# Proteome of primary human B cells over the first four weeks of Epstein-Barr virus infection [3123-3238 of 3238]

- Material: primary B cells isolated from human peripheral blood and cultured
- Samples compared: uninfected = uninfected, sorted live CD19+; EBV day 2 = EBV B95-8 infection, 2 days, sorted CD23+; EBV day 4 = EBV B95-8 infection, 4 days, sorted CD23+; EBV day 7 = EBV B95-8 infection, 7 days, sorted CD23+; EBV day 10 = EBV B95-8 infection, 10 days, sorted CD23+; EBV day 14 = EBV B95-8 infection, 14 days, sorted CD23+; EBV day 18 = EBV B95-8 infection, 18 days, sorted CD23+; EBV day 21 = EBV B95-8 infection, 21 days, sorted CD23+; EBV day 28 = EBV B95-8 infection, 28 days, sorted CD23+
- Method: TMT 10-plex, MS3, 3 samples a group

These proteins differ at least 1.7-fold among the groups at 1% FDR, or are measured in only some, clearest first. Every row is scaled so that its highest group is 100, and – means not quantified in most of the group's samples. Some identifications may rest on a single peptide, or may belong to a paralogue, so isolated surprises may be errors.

| Symbol | uninfected | EBV day 2 | EBV day 4 | EBV day 7 | EBV day 10 | EBV day 14 | EBV day 18 | EBV day 21 | EBV day 28 |
| --- | --- | --- | --- | --- | --- | --- | --- | --- | --- |
| ICAM2 | 97 | 54 | 70 | 71 | 82 | 90 | 100 | 98 | 91 |
| NOC4L | 53 | 79 | 100 | 76 | 76 | 74 | 60 | 64 | 61 |
| POLR1G | 57 | 73 | 100 | 88 | 82 | 76 | 71 | 68 | 72 |
| AHDC1 | 54 | 100 | 78 | 88 | 76 | 66 | 57 | 53 | 58 |
| POLM | 100 | 82 | 69 | 60 | 63 | 57 | 59 | 59 | 60 |
| WEE1 | 79 | 73 | 100 | 83 | 60 | 60 | 54 | 60 | 50 |
| RAB5C | 100 | 89 | 66 | 55 | 60 | 61 | 63 | 63 | 71 |
| MROH1 | 100 | 54 | 51 | 58 | 62 | 74 | 78 | 74 | 67 |
| CRYBG1 | 57 | 51 | 81 | 100 | 95 | 93 | 84 | 89 | 91 |
| SARM1 | 94 | 100 | 67 | 59 | 65 | 66 | 55 | 56 | 69 |
| DENND10 | 100 | 52 | 60 | 55 | 74 | 78 | 88 | 87 | 91 |
| ARPC5 | 100 | 60 | 55 | 61 | 65 | 58 | 67 | 62 | 57 |
| GALE | 55 | 67 | 98 | 84 | 88 | 100 | 86 | 91 | 99 |
| FAM168A | 78 | 56 | 77 | 86 | 100 | 85 | 98 | 87 | 84 |
| CALCOCO2 | 55 | 100 | 89 | 83 | 84 | 83 | 80 | 90 | 87 |
| ESS2 | 80 | 100 | 62 | 62 | 61 | 62 | 57 | 53 | 61 |
| TCIRG1 | 100 | 54 | 57 | 54 | 46 | 51 | 49 | 52 | 70 |
| PANK2 | 100 | 82 | 60 | 55 | 58 | 61 | 61 | 58 | 54 |
| SREBF2 | 58 | 100 | 75 | 83 | 81 | 78 | 74 | 79 | 82 |
| SQSTM1 | 81 | 100 | 64 | 56 | 47 | 50 | 46 | 58 | 58 |
| LRRC8C | 57 | 45 | 100 | 78 | 85 | 82 | 79 | 75 | 92 |
| CTSH | 100 | 45 | 46 | 65 | 61 | 73 | 69 | 72 | 86 |
| LPGAT1 | 100 | 84 | 56 | 73 | 74 | 76 | 79 | 79 | 90 |
| GIMAP1 | 61 | 49 | 49 | 86 | 100 | 99 | 84 | 70 | 54 |
| RACK1 | 54 | 100 | 77 | 72 | 67 | 68 | 69 | 68 | 70 |
| TOR3A | 74 | 53 | 82 | 82 | 90 | 91 | 91 | 94 | 100 |
| KIF20B | 49 | 52 | 100 | 92 | 70 | 78 | 57 | 77 | 62 |
| MACROD1 | 52 | 62 | 100 | 85 | 80 | 75 | 70 | 64 | 63 |
| PLEKHA3 | 63 | 100 | 74 | 58 | 57 | 62 | 62 | 65 | 69 |
| TIMM23 | 45 | 100 | 81 | 54 | 58 | 64 | 65 | 59 | 64 |
| DNAJB14 | 53 | 100 | 66 | 68 | 72 | 79 | 71 | 79 | 82 |
| VAMP8 | 55 | 66 | 100 | 83 | 89 | 77 | 79 | 82 | 74 |
| NSF | 100 | 74 | 67 | 61 | 61 | 55 | 61 | 54 | 56 |
| PPOX | 100 | 68 | 50 | 52 | 54 | 58 | 61 | 52 | 59 |
| PHLPP2 | 82 | 100 | 100 | 81 | 65 | 61 | 54 | 72 | 66 |
| THAP4 | 100 | 81 | 56 | 59 | 60 | 68 | 69 | 62 | 64 |
| TPM1 | 100 | 57 | 62 | 60 | 60 | 56 | 54 | 52 | 56 |
| MIF4GD | 100 | 92 | 77 | 66 | 69 | 58 | 48 | 59 | 62 |
| GPANK1 | 59 | 100 | 74 | 66 | 54 | 72 | 58 | 62 | 77 |
| SS18 | 100 | 59 | 59 | 55 | 71 | 65 | 72 | 67 | 63 |
| IFI35 | 58 | 62 | 100 | 92 | 94 | 87 | 91 | 96 | 98 |
| DBI | 72 | 54 | 65 | 88 | 93 | 91 | 100 | 92 | 82 |
| ATP6V0A1 | 100 | 74 | 56 | 51 | 53 | 56 | 66 | 67 | 69 |
| HERC2 | 55 | 72 | 100 | 90 | 83 | 80 | 81 | 93 | 91 |
| RPL37 | 84 | 100 | 65 | 54 | 72 | 66 | 55 | 58 | 70 |
| RPS15A | 55 | 100 | 89 | 100 | 88 | 98 | 84 | 81 | 97 |
| RNF170 | 100 | 62 | 53 | 65 | 72 | 89 | 87 | 81 | 85 |
| AP4B1 | 100 | 86 | 74 | 66 | 65 | 67 | 56 | 55 | 55 |
| PRKACA | 100 | 61 | 50 | 57 | 59 | 59 | 56 | 58 | 63 |
| MSL1 | 100 | 71 | 65 | 67 | 65 | 57 | 67 | 64 | 67 |
| POU2AF1 | 75 | 50 | 61 | 67 | 68 | 71 | 100 | 77 | 76 |
| HEXD | 100 | 61 | 60 | 68 | 66 | 63 | 68 | 54 | 51 |
| HPCAL1 | 100 | 55 | 65 | 79 | 92 | 94 | 95 | 82 | 62 |
| PLCL2 | 100 | 74 | 61 | 56 | 64 | 67 | 74 | 68 | 69 |
| CARD6 | 49 | 71 | 100 | 73 | 86 | 74 | 68 | 71 | 77 |
| FAHD1 | 100 | 73 | 60 | 55 | 66 | 68 | 68 | 60 | 72 |
| PEX11B | 81 | 56 | 58 | 67 | 81 | 82 | 100 | 84 | 79 |
| URGCP | 55 | 100 | 97 | 73 | 76 | 66 | 65 | 71 | 67 |
| RRP7A | 50 | 100 | 89 | 69 | 71 | 67 | 57 | 62 | 60 |
| FAM133A | 100 | 62 | 66 | 51 | 63 | 51 | 55 | 48 | 49 |
| ATP8A1 | 100 | 78 | 51 | 73 | 84 | 87 | 82 | 82 | 93 |
| SUCO | 53 | 100 | 55 | 59 | 65 | 69 | 73 | 67 | 80 |
| POLR2K | 74 | 100 | 74 | 68 | 67 | 63 | 54 | 62 | 67 |
| DPH6 | 58 | 77 | 84 | 84 | 89 | 95 | 88 | 100 | 95 |
| GPBP1 | 100 | 85 | 68 | 65 | 55 | 65 | 65 | 60 | 60 |
| PGK2 | 80 | 54 | 66 | 75 | 92 | 86 | 100 | 81 | 66 |
| RHOF | 100 | 75 | 89 | 94 | 86 | 77 | 61 | 68 | 57 |
| MAK16 | 57 | 98 | 100 | 95 | 87 | 76 | 77 | 76 | 76 |
| ZNHIT3 | 54 | 100 | 88 | 82 | 75 | 80 | 64 | 82 | 80 |
| CLIC1 | 100 | 63 | 57 | 59 | 64 | 57 | 67 | 60 | 68 |
| MBTPS1 | 51 | 71 | 61 | 65 | 73 | 78 | 72 | 87 | 100 |
| TCAF1 | 56 | 64 | 100 | 89 | 82 | 85 | 75 | 87 | 73 |
| NPAT | 75 | 72 | 100 | 87 | 70 | 72 | 57 | 69 | 63 |
| CLEC2D | 57 | 92 | 81 | 77 | 76 | 94 | 88 | 100 | 87 |
| QTRT2 | 52 | 89 | 100 | 91 | 91 | 90 | 83 | 80 | 79 |
| CTBP2 | 100 | 68 | 52 | 57 | 60 | 60 | 61 | 60 | 62 |
| FBXL4 | 100 | 72 | 56 | 54 | 56 | 60 | 59 | 55 | 53 |
| CIC | 100 | 76 | 57 | 61 | 68 | 67 | 75 | 77 | 73 |
| CLK3 | 56 | 74 | 100 | 90 | 93 | 93 | 88 | 83 | 81 |
| PTPN12 | 68 | 57 | 71 | 82 | 96 | 100 | 89 | 84 | 71 |
| HSD17B8 | 100 | 82 | 56 | 61 | 73 | 62 | 58 | 60 | 58 |
| NBEAL2 | 55 | 53 | 88 | 87 | 86 | 93 | 84 | 90 | 100 |
| BCS1L | 100 | 71 | 64 | 57 | 61 | 62 | 54 | 57 | 54 |
| CNOT8 | 56 | 88 | 100 | 87 | 82 | 84 | 81 | 92 | 76 |
| OBI1 | 54 | 99 | 100 | 99 | 88 | 85 | 75 | 85 | 90 |
| SSBP2 | 99 | 53 | 65 | 85 | 90 | 81 | 91 | 100 | 79 |
| DHRS1 | 100 | 59 | 56 | 70 | 73 | 62 | 75 | 77 | 74 |
| BTF3L4 | 100 | 98 | 53 | 80 | 59 | 80 | 69 | 79 | 60 |
| SLC2A3 | 71 | 52 | 61 | 87 | 90 | 100 | 96 | 66 | 71 |
| SPCS3 | 99 | 74 | 57 | 69 | 75 | 86 | 99 | 100 | 93 |
| SLC25A1 | 100 | 59 | 54 | 64 | 69 | 78 | 77 | 69 | 78 |
| ANXA3 | 68 | 59 | 54 | 64 | 67 | 85 | 75 | 73 | 100 |
| HNRNPAB | 56 | 73 | 100 | 89 | 81 | 78 | 78 | 89 | 76 |
| MSANTD2 | 100 | 85 | 57 | 59 | 55 | 56 | 59 | 60 | 71 |
| WDR13 | 100 | 80 | 65 | 54 | 63 | 68 | 74 | 68 | 73 |
| SLC25A16 | 56 | 72 | 75 | 77 | 88 | 91 | 95 | 99 | 100 |
| MTRES1 | 100 | 72 | 55 | 61 | 63 | 63 | 69 | 60 | 62 |
| PALS1 | 56 | 64 | 74 | 87 | 74 | 88 | 70 | 87 | 100 |
| POLE3 | 75 | 91 | 100 | 79 | 74 | 56 | 65 | 61 | 62 |
| CPT1A | 91 | 53 | 84 | 88 | 93 | 100 | 90 | 92 | 91 |
| NGDN | 56 | 90 | 100 | 98 | 82 | 93 | 79 | 83 | 86 |
| TOE1 | 55 | 71 | 100 | 82 | 71 | 71 | 66 | 62 | 55 |
| CEP68 | 100 | 97 | 77 | 87 | 87 | 78 | 64 | 63 | 55 |
| RRAS | 100 | 57 | 54 | 59 | 67 | 85 | 76 | 81 | 89 |
| PIK3CG | 100 | 70 | 72 | 70 | 69 | 73 | 63 | 61 | 54 |
| SUN1 | 100 | 68 | 57 | 64 | 73 | 83 | 85 | 78 | 87 |
| TM9SF1 | 62 | 56 | 65 | 66 | 74 | 85 | 89 | 80 | 100 |
| E2F4 | 57 | 88 | 100 | 89 | 88 | 76 | 78 | 92 | 75 |
| PSMG4 | 58 | 54 | 100 | 92 | 90 | 91 | 80 | 79 | 72 |
| CAMSAP1 | 57 | 67 | 93 | 95 | 100 | 87 | 87 | 80 | 90 |
| PALD1 | 56 | 58 | 66 | 93 | 100 | 85 | 82 | 71 | 66 |
| ARF6 | 58 | 58 | 75 | 92 | 93 | 100 | 77 | 86 | 62 |
| RIC1 | 55 | 85 | 88 | 71 | 82 | 83 | 94 | 86 | 100 |
| TNFAIP8L2 | 100 | 73 | 90 | 78 | 81 | 72 | 70 | 71 | 57 |
| TMEM192 | 100 | 94 | 60 | 61 | 57 | 68 | 62 | 76 | 62 |
| NBEA | 100 | 62 | 59 | 57 | 60 | 78 | 72 | 70 | 81 |